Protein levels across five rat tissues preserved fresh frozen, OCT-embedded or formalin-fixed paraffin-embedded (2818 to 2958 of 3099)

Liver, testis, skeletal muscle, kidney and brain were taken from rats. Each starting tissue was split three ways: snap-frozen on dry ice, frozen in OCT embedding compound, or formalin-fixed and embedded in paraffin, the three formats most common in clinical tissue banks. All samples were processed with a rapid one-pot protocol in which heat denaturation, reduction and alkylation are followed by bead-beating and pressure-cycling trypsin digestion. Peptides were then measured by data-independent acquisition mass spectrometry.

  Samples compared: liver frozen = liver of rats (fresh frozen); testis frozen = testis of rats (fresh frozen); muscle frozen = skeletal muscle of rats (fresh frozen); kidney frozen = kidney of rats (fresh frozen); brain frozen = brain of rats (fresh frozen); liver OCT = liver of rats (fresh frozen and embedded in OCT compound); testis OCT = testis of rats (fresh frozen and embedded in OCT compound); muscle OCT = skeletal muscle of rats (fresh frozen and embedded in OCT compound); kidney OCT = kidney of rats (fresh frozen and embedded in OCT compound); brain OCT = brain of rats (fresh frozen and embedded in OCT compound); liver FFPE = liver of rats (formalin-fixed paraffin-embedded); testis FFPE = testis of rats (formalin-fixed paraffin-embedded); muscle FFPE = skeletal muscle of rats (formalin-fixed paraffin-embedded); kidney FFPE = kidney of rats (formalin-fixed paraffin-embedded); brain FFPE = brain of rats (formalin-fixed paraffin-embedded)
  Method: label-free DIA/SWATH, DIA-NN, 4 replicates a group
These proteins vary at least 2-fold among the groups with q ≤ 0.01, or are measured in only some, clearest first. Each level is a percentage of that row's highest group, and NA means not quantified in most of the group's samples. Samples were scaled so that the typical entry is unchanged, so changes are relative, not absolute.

symbol	description	liver frozen	testis frozen	muscle frozen	kidney frozen	brain frozen	liver OCT	testis OCT	muscle OCT	kidney OCT	brain OCT	liver FFPE	testis FFPE	muscle FFPE	kidney FFPE	brain FFPE
Gnb5	Guanine nucleotide-binding protein subunit beta-5	NA	NA	NA	NA	67	NA	NA	NA	NA	100	NA	NA	NA	NA	63
Napb	Beta-soluble NSF attachment protein	NA	NA	NA	NA	86	NA	NA	NA	NA	100	NA	NA	NA	NA	54
Pdcd2	Programmed cell death protein 2	NA	65	NA	59	NA	NA	98	NA	36	NA	NA	100	NA	NA	NA
Camkk2	Calcium/calmodulin-dependent protein kinase kinase 2	NA	NA	NA	NA	44	NA	NA	NA	NA	100	NA	NA	NA	NA	43
Optn	Optineurin	86	79	NA	56	30	100	63	NA	69	NA	64	NA	NA	NA	NA
Eps8	Epidermal growth factor receptor kinase substrate 8	NA	46	NA	92	57	NA	56	NA	100	47	44	47	NA	84	53
Cdk16	Cyclin-dependent kinase 16	44	40	84	58	57	72	23	NA	61	52	55	41	100	45	72
Baiap2l1	BAR/IMD domain-containing adapter protein 2-like 1	74	46	NA	23	NA	80	41	NA	NA	NA	100	75	NA	NA	NA
Lgi1	Leucine-rich glioma-inactivated protein 1	NA	NA	NA	NA	66	NA	NA	NA	NA	100	NA	NA	NA	NA	63
Eif2b1	Translation initiation factor eIF2B subunit alpha	43	62	NA	41	65	33	76	NA	40	100	45	81	NA	NA	NA
Fbl	rRNA 2'-O-methyltransferase fibrillarin	61	72	38	51	30	68	66	NA	53	27	63	100	NA	68	39
Cnot10	CCR4-NOT transcription complex subunit 10	NA	50	NA	49	22	NA	36	NA	NA	NA	NA	100	NA	NA	NA
Phyhip	Phytanoyl-CoA hydroxylase-interacting protein	NA	NA	NA	NA	41	NA	NA	NA	NA	100	NA	NA	NA	NA	61
Akt2	RAC-beta serine/threonine-protein kinase	56	84	NA	81	72	NA	99	100	37	80	NA	59	NA	NA	48
Sumo2	Small ubiquitin-related modifier 2	NA	58	NA	NA	NA	NA	100	NA	25	NA	NA	33	NA	NA	NA
Ren1	Renin	NA	NA	NA	100	NA	NA	NA	NA	35	NA	NA	NA	NA	59	NA
Selenof	Selenoprotein F	89	63	NA	47	58	100	71	NA	37	47	35	40	NA	NA	NA
Cacna2d3	Voltage-dependent calcium channel subunit alpha-2/delta-3	NA	NA	NA	NA	59	NA	NA	NA	NA	100	NA	NA	NA	NA	35
Eif2ak2	Interferon-induced, double-stranded RNA-activated protein kinase	100	NA	NA	58	43	74	NA	NA	40	57	31	NA	NA	NA	NA
Rimbp2	RIMS-binding protein 2	NA	NA	NA	NA	46	NA	NA	NA	NA	100	NA	NA	NA	NA	51
Tmem132a	Transmembrane protein 132A	NA	NA	NA	NA	36	NA	NA	NA	NA	55	NA	NA	NA	NA	100
Kazn	Kazrin	NA	29	NA	NA	100	NA	NA	NA	NA	49	NA	NA	NA	NA	92
Gpsm1	G-protein-signaling modulator 1	NA	53	NA	NA	100	NA	44	NA	NA	66	NA	65	NA	NA	97
Scyl1	N-terminal kinase-like protein	56	68	NA	33	66	58	80	NA	NA	50	92	100	NA	NA	37
Myd88	Myeloid differentiation primary response protein MyD88	30	NA	NA	22	NA	33	NA	NA	100	NA	55	NA	NA	NA	NA
Ablim2	Actin-binding LIM protein 2	NA	NA	100	44	79	NA	NA	43	NA	91	NA	NA	NA	NA	86
Strbp	Spermatid perinuclear RNA-binding protein	NA	29	NA	22	NA	NA	100	NA	NA	34	59	30	NA	NA	41
Rer1	Protein RER1	100	48	NA	60	NA	94	55	NA	67	NA	NA	NA	NA	NA	NA
Lmod1	Leiomodin-1	NA	86	93	NA	46	NA	100	NA	NA	67	NA	75	NA	NA	NA
Jph2	Junctophilin-2	NA	NA	58	NA	NA	NA	NA	69	NA	NA	NA	NA	100	NA	NA
Nat8f1	N-acetyltransferase 8F1	NA	NA	NA	42	NA	NA	NA	NA	100	NA	NA	NA	NA	36	NA
Ap3m1	AP-3 complex subunit mu-1	59	43	NA	78	83	62	88	NA	100	71	81	61	NA	NA	88
Cog7	Conserved oligomeric Golgi complex subunit 7	27	55	NA	39	60	NA	74	NA	36	61	77	100	NA	71	NA
Commd3	COMM domain-containing protein 3	40	29	NA	85	77	67	49	NA	78	57	61	61	NA	67	100
Spg7	Mitochondrial inner membrane m-AAA protease component paraplegin	45	58	NA	76	100	55	49	NA	69	78	70	87	NA	99	85
Cadm1	Cell adhesion molecule 1	NA	57	NA	NA	58	NA	50	NA	NA	100	NA	36	NA	NA	80
Rab3c	Ras-related protein Rab-3C	47	NA	NA	NA	66	NA	NA	NA	NA	100	NA	NA	NA	NA	86
Prpsap1	Phosphoribosyl pyrophosphate synthase-associated protein 1	59	61	NA	47	59	74	53	NA	49	52	100	91	NA	48	83
Rab3b	Ras-related protein Rab-3B	NA	NA	NA	NA	39	NA	NA	NA	NA	100	NA	NA	NA	NA	34
Cabs1	Calcium-binding and spermatid-specific protein 1	NA	100	NA	NA	NA	NA	76	NA	NA	NA	NA	70	NA	NA	NA
Pik3r4	Phosphoinositide 3-kinase regulatory subunit 4	41	37	NA	39	77	36	44	NA	39	90	NA	42	NA	NA	100
Gjc2	Gap junction gamma-2 protein	NA	NA	NA	NA	100	NA	NA	NA	NA	42	NA	NA	NA	NA	58
Rbm42	RNA-binding protein 42	NA	53	NA	NA	58	NA	100	NA	NA	NA	NA	28	NA	NA	NA
Snap29	Synaptosomal-associated protein 29	67	100	44	47	54	55	85	NA	54	68	NA	80	NA	39	NA
Dnajc5b	DnaJ homolog subfamily C member 5B	NA	100	NA	NA	NA	NA	64	NA	NA	NA	NA	36	NA	NA	NA
Ptk2	Focal adhesion kinase 1	45	64	NA	66	63	55	62	NA	60	100	54	58	NA	67	65
Ca4	Carbonic anhydrase 4	NA	NA	65	100	40	NA	NA	NA	61	63	NA	NA	NA	92	63
Larp7	La-related protein 7	37	82	NA	28	NA	43	80	NA	28	50	73	100	NA	NA	NA
Cyld	Ubiquitin carboxyl-terminal hydrolase CYLD	NA	55	NA	NA	77	NA	50	NA	NA	82	NA	100	NA	NA	66
Sbk2	Serine/threonine-protein kinase SBK2	NA	NA	100	NA	NA	NA	NA	NA	NA	NA	NA	NA	57	NA	NA
Cdc73	Parafibromin	72	66	NA	52	36	43	69	NA	47	NA	51	100	NA	NA	NA
Epcam	Epithelial cell adhesion molecule	NA	NA	NA	69	NA	100	NA	NA	93	40	NA	NA	NA	77	NA
Idnk	Probable gluconokinase	42	26	NA	100	NA	58	NA	NA	61	NA	58	NA	NA	52	NA
Skic8	Superkiller complex protein 8	65	92	41	50	63	64	91	NA	53	74	81	100	NA	47	63
Hsd3b	3 beta-hydroxysteroid dehydrogenase/Delta 5-->4-isomerase type 2	NA	79	NA	NA	NA	NA	100	NA	NA	NA	NA	37	NA	NA	NA
Ttc19	Tetratricopeptide repeat protein 19, mitochondrial	29	33	NA	42	89	78	61	NA	44	86	100	59	NA	NA	NA
Wdr81	WD repeat-containing protein 81	95	55	86	53	74	43	29	NA	80	NA	32	60	NA	100	37
Sgpl1	Sphingosine-1-phosphate lyase 1	70	44	NA	34	43	100	46	NA	41	27	66	35	NA	NA	NA
Sdhaf2	Succinate dehydrogenase assembly factor 2, mitochondrial	NA	NA	NA	55	29	35	NA	NA	54	NA	NA	NA	NA	100	NA
Ca5b	Carbonic anhydrase 5B, mitochondrial	NA	NA	NA	94	NA	NA	NA	NA	100	NA	NA	NA	NA	69	NA
Surf1	Surfeit locus protein 1	41	42	NA	86	78	85	40	NA	100	61	81	NA	NA	76	NA
Pdcl3	Phosducin-like protein 3	NA	NA	70	25	46	NA	NA	100	NA	NA	NA	NA	NA	NA	NA
Ppm1e	Protein phosphatase 1E	NA	NA	60	NA	58	62	NA	NA	22	100	56	22	NA	65	60
Casq1	Calsequestrin-1	NA	NA	67	NA	NA	NA	NA	100	NA	NA	NA	NA	79	NA	NA
Lnpep	Leucyl-cystinyl aminopeptidase	NA	67	100	48	46	NA	63	NA	41	51	NA	95	NA	47	57
Nap1l5	Nucleosome assembly protein 1-like 5	NA	NA	NA	NA	100	NA	NA	NA	NA	32	NA	NA	NA	NA	30
Fbxo3	F-box only protein 3	67	69	NA	32	62	33	71	40	NA	66	NA	100	NA	NA	NA
Dctpp1	dCTP pyrophosphatase 1	NA	43	NA	NA	NA	NA	71	NA	NA	NA	NA	100	NA	NA	NA
Dym	Dymeclin	NA	83	NA	NA	42	NA	100	NA	NA	NA	NA	86	NA	NA	NA
Fcho2	F-BAR domain only protein 2	49	45	NA	84	33	65	45	NA	100	56	31	51	NA	70	NA
Hsd17b7	3-keto-steroid reductase/17-beta-hydroxysteroid dehydrogenase 7	100	NA	NA	NA	NA	44	NA	NA	NA	NA	NA	NA	NA	NA	NA
Kat7	Histone acetyltransferase KAT7	NA	27	100	NA	63	NA	NA	NA	NA	NA	NA	NA	78	NA	NA
Timm23	Mitochondrial import inner membrane translocase subunit Tim23	82	43	NA	100	70	64	38	NA	82	69	NA	NA	NA	92	NA
Gsto2	Glutathione S-transferase omega-2	NA	67	NA	NA	NA	NA	74	NA	NA	NA	NA	100	NA	NA	NA
Tsfm	Elongation factor Ts, mitochondrial	55	92	100	74	91	60	78	NA	79	75	44	69	NA	57	59
Stx3	Syntaxin-3	NA	NA	NA	100	NA	NA	NA	NA	79	NA	NA	NA	NA	45	NA
Tmco1	Calcium load-activated calcium channel	63	56	NA	67	52	97	71	100	55	32	51	NA	NA	40	NA
Scrn2	Secernin-2	96	30	NA	54	53	81	36	NA	53	NA	100	57	53	76	81
Scd1	Acyl-CoA desaturase 1	66	NA	NA	NA	NA	100	NA	NA	NA	NA	33	NA	NA	NA	NA
Slc6a17	Sodium-dependent neutral amino acid transporter SLC6A17	NA	NA	NA	NA	64	NA	NA	NA	NA	100	NA	NA	NA	NA	61
Sqle	Squalene monooxygenase	100	NA	NA	NA	35	45	NA	NA	NA	NA	36	NA	NA	NA	NA
Mrpl16	Large ribosomal subunit protein uL16m	52	54	NA	80	66	NA	40	NA	66	39	100	85	NA	NA	NA
Cdc37l1	Hsp90 co-chaperone Cdc37-like 1	53	84	NA	NA	51	29	100	NA	NA	57	NA	64	NA	NA	60
Luzp1	Leucine zipper protein 1	NA	NA	NA	40	74	NA	100	NA	33	41	NA	NA	NA	50	40
Apom	Apolipoprotein M	100	NA	NA	53	NA	81	NA	NA	61	NA	73	NA	NA	35	NA
Gnl3	Guanine nucleotide-binding protein-like 3	59	100	NA	NA	NA	NA	100	NA	83	NA	NA	33	NA	NA	NA
Bax	Apoptosis regulator BAX	76	71	NA	42	70	64	48	NA	49	64	75	95	NA	100	58
Ralgapa1	Ral GTPase-activating protein subunit alpha-1	NA	27	NA	NA	52	NA	34	NA	NA	70	NA	42	NA	NA	100
Clcn5	H(+)/Cl(-) exchange transporter 5	NA	NA	NA	81	36	NA	NA	NA	43	NA	NA	NA	NA	100	NA
Mcm6	DNA replication licensing factor MCM6	NA	43	NA	NA	NA	NA	65	NA	NA	NA	NA	100	NA	NA	NA
Fabp9	Fatty acid-binding protein 9	NA	100	NA	NA	NA	NA	94	NA	NA	NA	NA	79	NA	NA	NA
Gtpbp3	5-taurinomethyluridine-[tRNA] synthase subunit GTPB3, mitochondrial	NA	60	NA	39	NA	37	84	NA	42	47	NA	100	NA	37	NA
Ces1e	Carboxylesterase 1E	59	40	50	19	NA	100	60	NA	17	NA	58	50	NA	25	NA
Ndrg4	Protein NDRG4	NA	NA	NA	NA	100	NA	NA	NA	NA	62	NA	NA	NA	NA	47
Ggh	Gamma-glutamyl hydrolase	NA	NA	NA	88	NA	36	NA	NA	96	NA	NA	NA	NA	100	NA
Cnot9	CCR4-NOT transcription complex subunit 9	NA	66	NA	NA	28	NA	100	NA	NA	47	62	96	NA	NA	55
Lrrc73	Leucine-rich repeat-containing protein 73	NA	NA	NA	NA	31	NA	NA	NA	NA	100	NA	NA	NA	NA	NA
Tsc22d3	TSC22 domain family protein 3	NA	30	NA	NA	86	NA	NA	33	NA	53	NA	NA	NA	NA	100
Ptprz1	Receptor-type tyrosine-protein phosphatase zeta	NA	NA	NA	NA	85	NA	NA	NA	NA	100	NA	NA	NA	NA	66
Emd	Emerin	61	65	NA	46	65	100	59	NA	92	85	47	NA	NA	NA	NA
Setd3	Actin-histidine N-methyltransferase	72	62	NA	67	82	45	37	NA	64	71	43	88	NA	100	90
Ptpn23	Tyrosine-protein phosphatase non-receptor type 23	31	69	NA	69	81	46	64	NA	69	100	NA	80	NA	86	98
S1pr5	Sphingosine 1-phosphate receptor 5	NA	NA	NA	NA	100	99	NA	NA	39	53	49	NA	NA	NA	68
Gosr2	Golgi SNAP receptor complex member 2	91	50	NA	81	74	100	85	NA	68	50	53	39	NA	NA	NA
Akap8	A-kinase anchor protein 8	NA	98	NA	45	NA	NA	84	NA	NA	NA	NA	100	NA	63	NA
Smarce1	SWI/SNF-related matrix-associated actin-dependent regulator of chromatin subfamily E member 1	39	99	NA	61	NA	NA	55	NA	63	43	NA	100	NA	81	NA
Derpc	Decreased expression in renal and prostate cancer protein	NA	53	NA	32	NA	NA	55	NA	75	NA	100	87	NA	NA	NA
Kifbp	KIF-binding protein	46	31	NA	75	41	77	42	NA	77	53	NA	100	NA	69	67
Pcsk1n	ProSAAS	NA	NA	NA	NA	57	NA	NA	NA	NA	28	NA	NA	NA	NA	100
Grm1	Metabotropic glutamate receptor 1	NA	NA	NA	62	39	NA	NA	NA	60	43	NA	NA	NA	37	100
Tmem245	Transmembrane protein 245	NA	37	NA	NA	44	65	NA	NA	NA	40	100	96	NA	73	93
Acan	Aggrecan core protein	NA	NA	NA	NA	55	NA	NA	NA	NA	42	NA	NA	NA	NA	100
Caprin1	Caprin-1	92	100	43	100	69	58	81	NA	79	69	62	74	NA	45	53
Dnah7	Dynein axonemal heavy chain 7	45	43	NA	36	31	25	43	100	29	30	46	51	94	37	45
Xab2	Pre-mRNA-splicing factor SYF1	NA	41	NA	NA	NA	NA	36	NA	NA	NA	49	100	NA	50	38
Stk3	Serine/threonine-protein kinase 3	52	91	NA	65	NA	NA	100	NA	44	NA	NA	65	NA	NA	NA
Pde4d	3',5'-cyclic-AMP phosphodiesterase 4D	63	NA	82	92	50	95	41	NA	100	72	NA	NA	NA	NA	65
Acbd3	Golgi resident protein GCP60	63	89	NA	54	NA	60	58	NA	47	NA	31	100	NA	64	50
Rasgrf2	Ras-specific guanine nucleotide-releasing factor 2	NA	NA	NA	NA	43	NA	NA	NA	NA	100	NA	NA	NA	NA	NA
Esrp2	Epithelial splicing regulatory protein 2	93	NA	NA	NA	NA	67	NA	NA	45	NA	100	NA	NA	NA	NA
Cadm4	Cell adhesion molecule 4	NA	NA	NA	NA	82	NA	NA	NA	NA	49	NA	NA	NA	NA	100
Ssx2ip	Afadin- and alpha-actinin-binding protein	NA	86	NA	NA	NA	NA	100	NA	NA	46	NA	41	NA	NA	NA
Grm3	Metabotropic glutamate receptor 3	NA	NA	NA	NA	42	NA	NA	NA	NA	100	NA	NA	NA	NA	66
Nup98	Nuclear pore complex protein Nup98-Nup96	32	62	NA	38	30	38	59	NA	52	100	36	71	NA	57	80
Galns	N-acetylgalactosamine-6-sulfatase	47	50	NA	80	58	NA	53	NA	88	NA	57	77	NA	87	100
Zc3h15	Zinc finger CCCH domain-containing protein 15	58	97	46	55	71	51	99	NA	58	44	58	80	NA	50	100
Glg1	Golgi apparatus protein 1	46	64	NA	81	66	35	58	NA	71	67	NA	51	NA	100	47
Scg2	Secretogranin-2	NA	NA	NA	NA	100	NA	NA	NA	NA	37	NA	NA	NA	NA	61
Sdcbp	Syntenin-1	NA	49	NA	51	65	NA	47	NA	66	85	NA	55	NA	85	100
Cox7b	Cytochrome c oxidase subunit 7B, mitochondrial	NA	NA	NA	34	47	58	NA	NA	100	78	NA	NA	NA	NA	NA
Btbd8	BTB/POZ domain-containing protein 8	NA	NA	NA	NA	53	NA	NA	NA	NA	100	NA	NA	NA	NA	37
Mmtag2	Multiple myeloma tumor-associated protein 2 homolog	NA	NA	NA	NA	36	79	NA	NA	100	NA	NA	NA	NA	NA	NA
Ipcef1	Interactor protein for cytohesin exchange factors 1	NA	NA	NA	NA	43	NA	NA	NA	NA	100	NA	NA	NA	NA	NA
Cacna1e	Voltage-dependent R-type calcium channel subunit alpha-1E	NA	NA	NA	NA	43	NA	NA	NA	NA	100	NA	NA	NA	NA	NA
Ryr2	Ryanodine receptor 2	80	NA	NA	32	51	NA	NA	NA	NA	100	NA	NA	NA	NA	98
Vac14	Protein VAC14 homolog	65	54	NA	73	93	57	61	NA	75	84	44	65	NA	45	100
Nup88	Nuclear pore complex protein Nup88	56	90	NA	58	42	54	100	NA	66	35	58	94	NA	NA	99
Gbp2	Guanylate-binding protein 2	100	55	NA	85	NA	32	64	NA	66	NA	NA	56	NA	77	NA
Mep1a	Meprin A subunit alpha	NA	NA	NA	30	NA	NA	NA	NA	55	NA	NA	NA	NA	100	NA
Cyth2	Cytohesin-2	NA	58	NA	NA	91	NA	34	NA	NA	100	NA	69	NA	NA	33
Rai14	Ankycorbin	60	95	NA	81	NA	39	76	NA	78	NA	45	100	NA	NA	39